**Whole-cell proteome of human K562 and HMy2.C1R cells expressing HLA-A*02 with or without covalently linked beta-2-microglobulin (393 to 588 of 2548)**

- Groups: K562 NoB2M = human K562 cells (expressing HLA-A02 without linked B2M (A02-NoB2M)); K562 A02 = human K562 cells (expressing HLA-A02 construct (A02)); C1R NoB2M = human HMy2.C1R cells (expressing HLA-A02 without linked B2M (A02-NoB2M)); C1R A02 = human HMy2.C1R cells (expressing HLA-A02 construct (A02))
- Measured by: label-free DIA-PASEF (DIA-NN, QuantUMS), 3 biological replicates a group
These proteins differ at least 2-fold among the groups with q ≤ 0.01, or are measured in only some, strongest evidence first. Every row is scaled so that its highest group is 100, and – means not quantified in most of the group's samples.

- TGFBR1 [P36897]; K562 NoB2M = 100, K562 A02 = 64, C1R NoB2M = 27, C1R A02 = 25
- MEF2D [Q14814]; K562 NoB2M = 25, K562 A02 = 28, C1R NoB2M = 86, C1R A02 = 100
- UGT8 [Q16880]; K562 NoB2M = 20, K562 A02 = 26, C1R NoB2M = 76, C1R A02 = 100
- PIR [O00625]; K562 NoB2M = 27, K562 A02 = 28, C1R NoB2M = 81, C1R A02 = 100
- FRMD8 [Q9BZ67]; K562 NoB2M = 27, K562 A02 = 24, C1R NoB2M = 100, C1R A02 = 82
- APOBEC3D [Q96AK3]; K562 NoB2M = 21, K562 A02 = 33, C1R NoB2M = 100, C1R A02 = 67
- HOMER3 [Q9NSC5]; K562 NoB2M = 24, K562 A02 = 28, C1R NoB2M = 100, C1R A02 = 71
- NARF [Q9UHQ1]; K562 NoB2M = 52, K562 A02 = 100, C1R NoB2M = 27, C1R A02 = 27
- RTN3 [O95197]; K562 NoB2M = 85, K562 A02 = 100, C1R NoB2M = 25, C1R A02 = 29
- STK4 [Q13043]; K562 NoB2M = 28, K562 A02 = 34, C1R NoB2M = 100, C1R A02 = 91
- PBXIP1 [Q96AQ6]; K562 NoB2M = 29, K562 A02 = 29, C1R NoB2M = 100, C1R A02 = 77
- ABCA3 [Q99758]; K562 NoB2M = 100, K562 A02 = 95, C1R NoB2M = 13, C1R A02 = 14
- PPM1E [Q8WY54]; K562 NoB2M = 61, K562 A02 = 100, C1R NoB2M = 17, C1R A02 = –
- CMPK2 [Q5EBM0]; K562 NoB2M = 88, K562 A02 = 100, C1R NoB2M = 25, C1R A02 = 26
- FNDC3B [Q53EP0]; K562 NoB2M = 88, K562 A02 = 100, C1R NoB2M = 24, C1R A02 = 21
- VPS4B [O75351]; K562 NoB2M = 24, K562 A02 = 27, C1R NoB2M = 100, C1R A02 = 90
- ERGIC1 [Q969X5]; K562 NoB2M = 27, K562 A02 = 31, C1R NoB2M = 100, C1R A02 = 74
- ARHGAP9 [Q9BRR9]; K562 NoB2M = 26, K562 A02 = 27, C1R NoB2M = 100, C1R A02 = 100
- UBA7 [P41226]; K562 NoB2M = 21, K562 A02 = 31, C1R NoB2M = 100, C1R A02 = 65
- IRF2 [P14316]; K562 NoB2M = 24, K562 A02 = 29, C1R NoB2M = 98, C1R A02 = 100
- ZFAND6 [Q6FIF0]; K562 NoB2M = 33, K562 A02 = 24, C1R NoB2M = 85, C1R A02 = 100
- NTAN1 [Q96AB6]; K562 NoB2M = 27, K562 A02 = 21, C1R NoB2M = 100, C1R A02 = 86
- RABGAP1L [Q5R372]; K562 NoB2M = 25, K562 A02 = 28, C1R NoB2M = 100, C1R A02 = 87
- PCYT1A [P49585]; K562 NoB2M = 22, K562 A02 = 27, C1R NoB2M = 100, C1R A02 = 81
- LRCH1 [Q9Y2L9]; K562 NoB2M = 26, K562 A02 = 30, C1R NoB2M = 100, C1R A02 = 81
- CDKN1B [P46527]; K562 NoB2M = 20, K562 A02 = 29, C1R NoB2M = 100, C1R A02 = 45
- ACSS2 [Q9NR19]; K562 NoB2M = 84, K562 A02 = 100, C1R NoB2M = 31, C1R A02 = 32
- UNC119 [Q13432]; K562 NoB2M = 20, K562 A02 = 17, C1R NoB2M = 100, C1R A02 = 69
- OARD1 [Q9Y530]; K562 NoB2M = 95, K562 A02 = 100, C1R NoB2M = 31, C1R A02 = 31
- GPSM1 [Q86YR5]; K562 NoB2M = 74, K562 A02 = 100, C1R NoB2M = 35, C1R A02 = 21
- PLEKHO2 [Q8TD55]; K562 NoB2M = 25, K562 A02 = 31, C1R NoB2M = 100, C1R A02 = 83
- S100A6 [P06703]; K562 NoB2M = 9, K562 A02 = 28, C1R NoB2M = 100, C1R A02 = 43
- GLB1 [P16278]; K562 NoB2M = 85, K562 A02 = 100, C1R NoB2M = 40, C1R A02 = 26
- TRIP6 [Q15654]; K562 NoB2M = 100, K562 A02 = 100, C1R NoB2M = 26, C1R A02 = 27
- PALM [O75781]; K562 NoB2M = 70, K562 A02 = 100, C1R NoB2M = –, C1R A02 = 16
- DHX30 [Q7L2E3]; K562 NoB2M = 100, K562 A02 = 75, C1R NoB2M = 30, C1R A02 = 33
- ZFP36L1 [Q07352]; K562 NoB2M = 27, K562 A02 = 12, C1R NoB2M = 100, C1R A02 = 80
- PCLAF [Q15004]; K562 NoB2M = 100, K562 A02 = 45, C1R NoB2M = 18, C1R A02 = 52
- EEIG2 [Q5T8I3]; K562 NoB2M = 98, K562 A02 = 100, C1R NoB2M = 22, C1R A02 = 21
- RABL2A/RABL2B [Q9UBK7]; K562 NoB2M = 18, K562 A02 = 26, C1R NoB2M = 95, C1R A02 = 100
- FNTB [P49356]; K562 NoB2M = 100, K562 A02 = 98, C1R NoB2M = 26, C1R A02 = 28
- TBC1D1 [Q86TI0]; K562 NoB2M = 12, K562 A02 = 12, C1R NoB2M = 100, C1R A02 = 88
- SLC35A1 [P78382]; K562 NoB2M = 21, K562 A02 = 14, C1R NoB2M = 100, C1R A02 = 63
- SLC4A7 [Q9Y6M7]; K562 NoB2M = 26, K562 A02 = 28, C1R NoB2M = 100, C1R A02 = 89
- FLNB [O75369]; K562 NoB2M = 77, K562 A02 = 100, C1R NoB2M = 31, C1R A02 = 35
- PPIL2 [Q13356]; K562 NoB2M = 100, K562 A02 = 82, C1R NoB2M = 30, C1R A02 = 38
- VAV2 [P52735]; K562 NoB2M = –, K562 A02 = 12, C1R NoB2M = 100, C1R A02 = 78
- SLC67A1 [Q96BI1]; K562 NoB2M = 68, K562 A02 = 100, C1R NoB2M = 36, C1R A02 = 21
- GMPR [P36959]; K562 NoB2M = 74, K562 A02 = 100, C1R NoB2M = 26, C1R A02 = 23
- LMO7 [Q8WWI1]; K562 NoB2M = –, K562 A02 = 21, C1R NoB2M = 90, C1R A02 = 100
- RAB5A [P20339]; K562 NoB2M = 80, K562 A02 = 100, C1R NoB2M = 30, C1R A02 = 28
- KRT18 [P05783]; K562 NoB2M = 83, K562 A02 = 100, C1R NoB2M = 6, C1R A02 = 12
- CERS4 [Q9HA82]; K562 NoB2M = 13, K562 A02 = –, C1R NoB2M = 100, C1R A02 = 97
- YES1 [P07947]; K562 NoB2M = 100, K562 A02 = 93, C1R NoB2M = 18, C1R A02 = 24
- PGM3 [O95394]; K562 NoB2M = 80, K562 A02 = 100, C1R NoB2M = 33, C1R A02 = 32
- ARHGEF7 [Q14155]; K562 NoB2M = 27, K562 A02 = 32, C1R NoB2M = 100, C1R A02 = 81
- MGST3 [O14880]; K562 NoB2M = 87, K562 A02 = 100, C1R NoB2M = 26, C1R A02 = 23
- ANLN [Q9NQW6]; K562 NoB2M = 99, K562 A02 = 100, C1R NoB2M = 30, C1R A02 = 48
- LRRFIP2 [Q9Y608]; K562 NoB2M = 97, K562 A02 = 100, C1R NoB2M = 37, C1R A02 = 32
- SORBS1 [Q9BX66]; K562 NoB2M = 92, K562 A02 = 100, C1R NoB2M = 28, C1R A02 = 21
- NAAA [Q02083]; K562 NoB2M = 23, K562 A02 = 28, C1R NoB2M = 100, C1R A02 = 82
- SETD7 [Q8WTS6]; K562 NoB2M = 22, K562 A02 = 35, C1R NoB2M = 100, C1R A02 = 84
- MBD2 [Q9UBB5]; K562 NoB2M = 23, K562 A02 = 25, C1R NoB2M = 100, C1R A02 = 82
- RREB1 [Q92766]; K562 NoB2M = 100, K562 A02 = 85, C1R NoB2M = 32, C1R A02 = 33
- ANKH [Q9HCJ1]; K562 NoB2M = 28, K562 A02 = 21, C1R NoB2M = 98, C1R A02 = 100
- KIF2C [Q99661]; K562 NoB2M = 99, K562 A02 = 100, C1R NoB2M = 28, C1R A02 = 51
- PCK2 [Q16822]; K562 NoB2M = 68, K562 A02 = 100, C1R NoB2M = 42, C1R A02 = 22
- PIK3C2B [O00750]; K562 NoB2M = 30, K562 A02 = 24, C1R NoB2M = 100, C1R A02 = 96
- FCHSD2 [O94868]; K562 NoB2M = 29, K562 A02 = 28, C1R NoB2M = 91, C1R A02 = 100
- GLT8D1 [Q68CQ7]; K562 NoB2M = 26, K562 A02 = 22, C1R NoB2M = 76, C1R A02 = 100
- FUT8 [Q9BYC5]; K562 NoB2M = 29, K562 A02 = 37, C1R NoB2M = 100, C1R A02 = 80
- FAM83D [Q9H4H8]; K562 NoB2M = 100, K562 A02 = 72, C1R NoB2M = 22, C1R A02 = 24
- DONSON [Q9NYP3]; K562 NoB2M = 100, K562 A02 = 98, C1R NoB2M = 23, C1R A02 = 34
- GLS [O94925]; K562 NoB2M = 45, K562 A02 = 31, C1R NoB2M = 89, C1R A02 = 100
- THEMIS2 [Q5TEJ8]; K562 NoB2M = 34, K562 A02 = 28, C1R NoB2M = 100, C1R A02 = 54
- PHYKPL [Q8IUZ5]; K562 NoB2M = 19, K562 A02 = 29, C1R NoB2M = 100, C1R A02 = 38
- PDCD4 [Q53EL6]; K562 NoB2M = 32, K562 A02 = 30, C1R NoB2M = 100, C1R A02 = 98
- DCAF16 [Q9NXF7]; K562 NoB2M = 100, K562 A02 = 60, C1R NoB2M = 24, C1R A02 = 34
- DGKE [P52429]; K562 NoB2M = 24, K562 A02 = 24, C1R NoB2M = 100, C1R A02 = 98
- PLCB2 [Q00722]; K562 NoB2M = 51, K562 A02 = 100, C1R NoB2M = 48, C1R A02 = 24
- RHOT2 [Q8IXI1]; K562 NoB2M = 88, K562 A02 = 100, C1R NoB2M = 37, C1R A02 = 31
- CD53 [P19397]; K562 NoB2M = 18, K562 A02 = 25, C1R NoB2M = 100, C1R A02 = 87
- DBI [P07108]; K562 NoB2M = 22, K562 A02 = 25, C1R NoB2M = 100, C1R A02 = 81
- TRIM14 [Q14142]; K562 NoB2M = 46, K562 A02 = 23, C1R NoB2M = 100, C1R A02 = 98
- PLAA [Q9Y263]; K562 NoB2M = 37, K562 A02 = 33, C1R NoB2M = 100, C1R A02 = 100
- PHF1 [O43189]; K562 NoB2M = 50, K562 A02 = 100, C1R NoB2M = 30, C1R A02 = 19
- SLC41A3 [Q96GZ6]; K562 NoB2M = 24, K562 A02 = 23, C1R NoB2M = 100, C1R A02 = 79
- STARD5 [Q9NSY2]; K562 NoB2M = 20, K562 A02 = 18, C1R NoB2M = 100, C1R A02 = 80
- ATP2A3 [Q93084]; K562 NoB2M = 73, K562 A02 = 100, C1R NoB2M = 31, C1R A02 = 29
- PCM1 [Q15154]; K562 NoB2M = 100, K562 A02 = 92, C1R NoB2M = 29, C1R A02 = 41
- TFEB [P19484]; K562 NoB2M = 23, K562 A02 = 25, C1R NoB2M = 100, C1R A02 = 91
- SCYL3 [Q8IZE3]; K562 NoB2M = 29, K562 A02 = 24, C1R NoB2M = 100, C1R A02 = 100
- EPHX2 [P34913]; K562 NoB2M = 75, K562 A02 = 100, C1R NoB2M = 26, C1R A02 = 23
- IKZF2 [Q9UKS7]; K562 NoB2M = 21, K562 A02 = 19, C1R NoB2M = 100, C1R A02 = 83
- CCHCR1 [Q8TD31]; K562 NoB2M = 100, K562 A02 = 92, C1R NoB2M = 19, C1R A02 = 34
- CHP1 [Q99653]; K562 NoB2M = 84, K562 A02 = 100, C1R NoB2M = 28, C1R A02 = 29
- INCENP [Q9NQS7]; K562 NoB2M = 87, K562 A02 = 100, C1R NoB2M = 27, C1R A02 = 44
- NQO2 [P16083]; K562 NoB2M = 71, K562 A02 = 100, C1R NoB2M = –, C1R A02 = 8
- FMNL1 [O95466]; K562 NoB2M = 32, K562 A02 = 50, C1R NoB2M = 100, C1R A02 = 76
- BIN3 [Q9NQY0]; K562 NoB2M = 24, K562 A02 = 26, C1R NoB2M = 100, C1R A02 = 99
- STK38 [Q15208]; K562 NoB2M = 99, K562 A02 = 100, C1R NoB2M = 32, C1R A02 = 26
- HMBOX1 [Q6NT76]; K562 NoB2M = 100, K562 A02 = 92, C1R NoB2M = 19, C1R A02 = 17
- NAGK [Q9UJ70]; K562 NoB2M = 33, K562 A02 = 38, C1R NoB2M = 100, C1R A02 = 90
- NUCB2 [P80303]; K562 NoB2M = 96, K562 A02 = 100, C1R NoB2M = 49, C1R A02 = 31
- PIP4P2 [Q8N4L2]; K562 NoB2M = 82, K562 A02 = 100, C1R NoB2M = 30, C1R A02 = 27
- IFIT3 [O14879]; K562 NoB2M = 7, K562 A02 = 11, C1R NoB2M = 100, C1R A02 = 83
- TMSB4X [P62328]; K562 NoB2M = 25, K562 A02 = 29, C1R NoB2M = 100, C1R A02 = 60
- AIF1 [P55008]; K562 NoB2M = 80, K562 A02 = 100, C1R NoB2M = –, C1R A02 = 16
- DECR1 [Q16698]; K562 NoB2M = 80, K562 A02 = 100, C1R NoB2M = 27, C1R A02 = 26
- CYCS [P99999]; K562 NoB2M = 65, K562 A02 = 100, C1R NoB2M = 35, C1R A02 = 25
- RBBP9 [O75884]; K562 NoB2M = 21, K562 A02 = 22, C1R NoB2M = 100, C1R A02 = 93
- CORO7 [P57737]; K562 NoB2M = 34, K562 A02 = 38, C1R NoB2M = 100, C1R A02 = 93
- PSME2 [Q9UL46]; K562 NoB2M = 30, K562 A02 = 44, C1R NoB2M = 100, C1R A02 = 89
- TSG101 [Q99816]; K562 NoB2M = 85, K562 A02 = 100, C1R NoB2M = 32, C1R A02 = 30
- B3GALT6 [Q96L58]; K562 NoB2M = 64, K562 A02 = 15, C1R NoB2M = 100, C1R A02 = 86
- SLC66A2 [Q8N2U9]; K562 NoB2M = 21, K562 A02 = 29, C1R NoB2M = 100, C1R A02 = 76
- SELENOT [P62341]; K562 NoB2M = 21, K562 A02 = 25, C1R NoB2M = 97, C1R A02 = 100
- CARS2 [Q9HA77]; K562 NoB2M = 27, K562 A02 = 35, C1R NoB2M = 95, C1R A02 = 100
- PTPN12 [Q05209]; K562 NoB2M = 83, K562 A02 = 100, C1R NoB2M = 26, C1R A02 = 31
- DOCK6 [Q96HP0]; K562 NoB2M = 30, K562 A02 = 38, C1R NoB2M = 100, C1R A02 = 79
- MBOAT2 [Q6ZWT7]; K562 NoB2M = 100, K562 A02 = 79, C1R NoB2M = 32, C1R A02 = 21
- CLASP2 [O75122]; K562 NoB2M = 100, K562 A02 = 92, C1R NoB2M = 34, C1R A02 = 37
- AMMECR1 [Q9Y4X0]; K562 NoB2M = 100, K562 A02 = 56, C1R NoB2M = 23, C1R A02 = 35
- CCDC69 [A6NI79]; K562 NoB2M = 18, K562 A02 = 27, C1R NoB2M = 100, C1R A02 = 92
- ALDH1A2 [O94788]; K562 NoB2M = 93, K562 A02 = 100, C1R NoB2M = 17, C1R A02 = 13
- DHX58 [Q96C10]; K562 NoB2M = 19, K562 A02 = 27, C1R NoB2M = 100, C1R A02 = 79
- DICER1 [Q9UPY3]; K562 NoB2M = 35, K562 A02 = 34, C1R NoB2M = 95, C1R A02 = 100
- NCKAP1 [Q9Y2A7]; K562 NoB2M = 90, K562 A02 = 100, C1R NoB2M = 31, C1R A02 = 39
- CTSB [P07858]; K562 NoB2M = 69, K562 A02 = 100, C1R NoB2M = 41, C1R A02 = 28
- RIPK1 [Q13546]; K562 NoB2M = 100, K562 A02 = 97, C1R NoB2M = 32, C1R A02 = 31
- PPT2 [Q9UMR5]; K562 NoB2M = 100, K562 A02 = 70, C1R NoB2M = 16, C1R A02 = 22
- RMDN1 [Q96DB5]; K562 NoB2M = 94, K562 A02 = 100, C1R NoB2M = 27, C1R A02 = 28
- NIBAN1 [Q9BZQ8]; K562 NoB2M = 62, K562 A02 = 100, C1R NoB2M = 47, C1R A02 = 32
- IGF2R [P11717]; K562 NoB2M = 100, K562 A02 = 77, C1R NoB2M = 33, C1R A02 = 33
- OXSM [Q9NWU1]; K562 NoB2M = 86, K562 A02 = 100, C1R NoB2M = 38, C1R A02 = 33
- ASMTL [O95671]; K562 NoB2M = 29, K562 A02 = 41, C1R NoB2M = 100, C1R A02 = 85
- TRUB1 [Q8WWH5]; K562 NoB2M = 32, K562 A02 = 28, C1R NoB2M = 100, C1R A02 = 95
- GNAS [Q5JWF2]; K562 NoB2M = 28, K562 A02 = 38, C1R NoB2M = 100, C1R A02 = 89
- SEPTIN2 [Q15019]; K562 NoB2M = 31, K562 A02 = 34, C1R NoB2M = 100, C1R A02 = 82
- SNX29 [Q8TEQ0]; K562 NoB2M = 25, K562 A02 = 21, C1R NoB2M = 100, C1R A02 = 89
- CKAP2 [Q8WWK9]; K562 NoB2M = 96, K562 A02 = 100, C1R NoB2M = 30, C1R A02 = 45
- PYGB [P11216]; K562 NoB2M = 34, K562 A02 = 56, C1R NoB2M = 100, C1R A02 = 83
- ARHGEF2 [Q92974]; K562 NoB2M = 82, K562 A02 = 100, C1R NoB2M = 36, C1R A02 = 35
- PPIL1 [Q9Y3C6]; K562 NoB2M = 95, K562 A02 = 100, C1R NoB2M = 27, C1R A02 = 27
- STAT5B [P51692]; K562 NoB2M = 90, K562 A02 = 100, C1R NoB2M = 38, C1R A02 = 34
- MAGI1 [Q96QZ7]; K562 NoB2M = 100, K562 A02 = 75, C1R NoB2M = 33, C1R A02 = 17
- ARG2 [P78540]; K562 NoB2M = 21, K562 A02 = 100, C1R NoB2M = –, C1R A02 = –
- VCL [P18206]; K562 NoB2M = 72, K562 A02 = 100, C1R NoB2M = 26, C1R A02 = 26
- TANGO2 [Q6ICL3]; K562 NoB2M = 79, K562 A02 = 100, C1R NoB2M = 36, C1R A02 = 28
- PTPN23 [Q9H3S7]; K562 NoB2M = 92, K562 A02 = 100, C1R NoB2M = 34, C1R A02 = 35
- TMCO4 [Q5TGY1]; K562 NoB2M = –, K562 A02 = 16, C1R NoB2M = 100, C1R A02 = 82
- CAT [P04040]; K562 NoB2M = 100, K562 A02 = 87, C1R NoB2M = 35, C1R A02 = 33
- GSTM2 [P28161]; K562 NoB2M = 100, K562 A02 = 87, C1R NoB2M = 33, C1R A02 = 43
- FYTTD1 [Q96QD9]; K562 NoB2M = 100, K562 A02 = 81, C1R NoB2M = 42, C1R A02 = 29
- GPCPD1 [Q9NPB8]; K562 NoB2M = 49, K562 A02 = 31, C1R NoB2M = 100, C1R A02 = 66
- PIGO [Q8TEQ8]; K562 NoB2M = 31, K562 A02 = 31, C1R NoB2M = 100, C1R A02 = 86
- DDX24 [Q9GZR7]; K562 NoB2M = 35, K562 A02 = 38, C1R NoB2M = 100, C1R A02 = 90
- RFK [Q969G6]; K562 NoB2M = 57, K562 A02 = 100, C1R NoB2M = 24, C1R A02 = 20
- ILVBL [A1L0T0]; K562 NoB2M = 34, K562 A02 = 35, C1R NoB2M = 100, C1R A02 = 87
- EML3 [Q32P44]; K562 NoB2M = 80, K562 A02 = 100, C1R NoB2M = 38, C1R A02 = 29
- AACS [Q86V21]; K562 NoB2M = 27, K562 A02 = 34, C1R NoB2M = 100, C1R A02 = 85
- BROX [Q5VW32]; K562 NoB2M = 86, K562 A02 = 100, C1R NoB2M = 37, C1R A02 = 33
- AGTPBP1 [Q9UPW5]; K562 NoB2M = 37, K562 A02 = 21, C1R NoB2M = 100, C1R A02 = 100
- CSK [P41240]; K562 NoB2M = 30, K562 A02 = 32, C1R NoB2M = 100, C1R A02 = 95
- PIK3CD [O00329]; K562 NoB2M = 35, K562 A02 = 37, C1R NoB2M = 100, C1R A02 = 87
- RAC2 [P15153]; K562 NoB2M = 31, K562 A02 = 42, C1R NoB2M = 100, C1R A02 = 80
- GSTM3 [P21266]; K562 NoB2M = 100, K562 A02 = 99, C1R NoB2M = 18, C1R A02 = 22
- ARHGAP21 [Q5T5U3]; K562 NoB2M = 100, K562 A02 = 77, C1R NoB2M = 25, C1R A02 = 19
- RIC1 [Q4ADV7]; K562 NoB2M = 29, K562 A02 = 29, C1R NoB2M = 100, C1R A02 = 93
- CUTA [O60888]; K562 NoB2M = 76, K562 A02 = 100, C1R NoB2M = 19, C1R A02 = 20
- TRIP12 [Q14669]; K562 NoB2M = 39, K562 A02 = 33, C1R NoB2M = 87, C1R A02 = 100
- ACYP2 [P14621]; K562 NoB2M = 27, K562 A02 = 27, C1R NoB2M = 100, C1R A02 = 92
- CBFA2T3 [O75081]; K562 NoB2M = 100, K562 A02 = 44, C1R NoB2M = 27, C1R A02 = 22
- WIPI1 [Q5MNZ9]; K562 NoB2M = 28, K562 A02 = 47, C1R NoB2M = 100, C1R A02 = 76
- RFXANK [O14593]; K562 NoB2M = 25, K562 A02 = 32, C1R NoB2M = 100, C1R A02 = 71
- RNF13 [O43567]; K562 NoB2M = 34, K562 A02 = 25, C1R NoB2M = 100, C1R A02 = 90
- WAS [P42768]; K562 NoB2M = 28, K562 A02 = 33, C1R NoB2M = 100, C1R A02 = 92
- PARP10 [Q53GL7]; K562 NoB2M = –, K562 A02 = 14, C1R NoB2M = 100, C1R A02 = 80
- PDCD6IP [Q8WUM4]; K562 NoB2M = 95, K562 A02 = 100, C1R NoB2M = 37, C1R A02 = 34
- FADS3 [Q9Y5Q0]; K562 NoB2M = 83, K562 A02 = 100, C1R NoB2M = 19, C1R A02 = –
- CD99 [P14209]; K562 NoB2M = 26, K562 A02 = 25, C1R NoB2M = 100, C1R A02 = 59
- ITSN2 [Q9NZM3]; K562 NoB2M = 35, K562 A02 = 36, C1R NoB2M = 100, C1R A02 = 95
- NT5DC2 [Q9H857]; K562 NoB2M = 100, K562 A02 = 88, C1R NoB2M = 40, C1R A02 = 34
- MYCBP2 [O75592]; K562 NoB2M = 35, K562 A02 = 35, C1R NoB2M = 100, C1R A02 = 89
- KPNA2 [P52292]; K562 NoB2M = 100, K562 A02 = 68, C1R NoB2M = 31, C1R A02 = 71
- GBP5 [Q96PP8]; K562 NoB2M = –, K562 A02 = 21, C1R NoB2M = 100, C1R A02 = 80
- SLC38A2 [Q96QD8]; K562 NoB2M = 100, K562 A02 = 26, C1R NoB2M = 42, C1R A02 = 57
- GLTP [Q9NZD2]; K562 NoB2M = 25, K562 A02 = 25, C1R NoB2M = 100, C1R A02 = 92
- P3H1 [Q32P28]; K562 NoB2M = 100, K562 A02 = 95, C1R NoB2M = 34, C1R A02 = 35
- AK3 [Q9UIJ7]; K562 NoB2M = 63, K562 A02 = 100, C1R NoB2M = 51, C1R A02 = 34
- CHMP4C [Q96CF2]; K562 NoB2M = 100, K562 A02 = 79, C1R NoB2M = 18, C1R A02 = –
- MAP3K8 [P41279]; K562 NoB2M = –, K562 A02 = 18, C1R NoB2M = 100, C1R A02 = 89
- DENND1C [Q8IV53]; K562 NoB2M = –, K562 A02 = 19, C1R NoB2M = 100, C1R A02 = 77
- NDC80 [O14777]; K562 NoB2M = 100, K562 A02 = 87, C1R NoB2M = 35, C1R A02 = 56
- ACOX3 [O15254]; K562 NoB2M = 28, K562 A02 = 34, C1R NoB2M = 100, C1R A02 = 77
- GNAQ [P50148]; K562 NoB2M = 100, K562 A02 = 96, C1R NoB2M = 18, C1R A02 = 26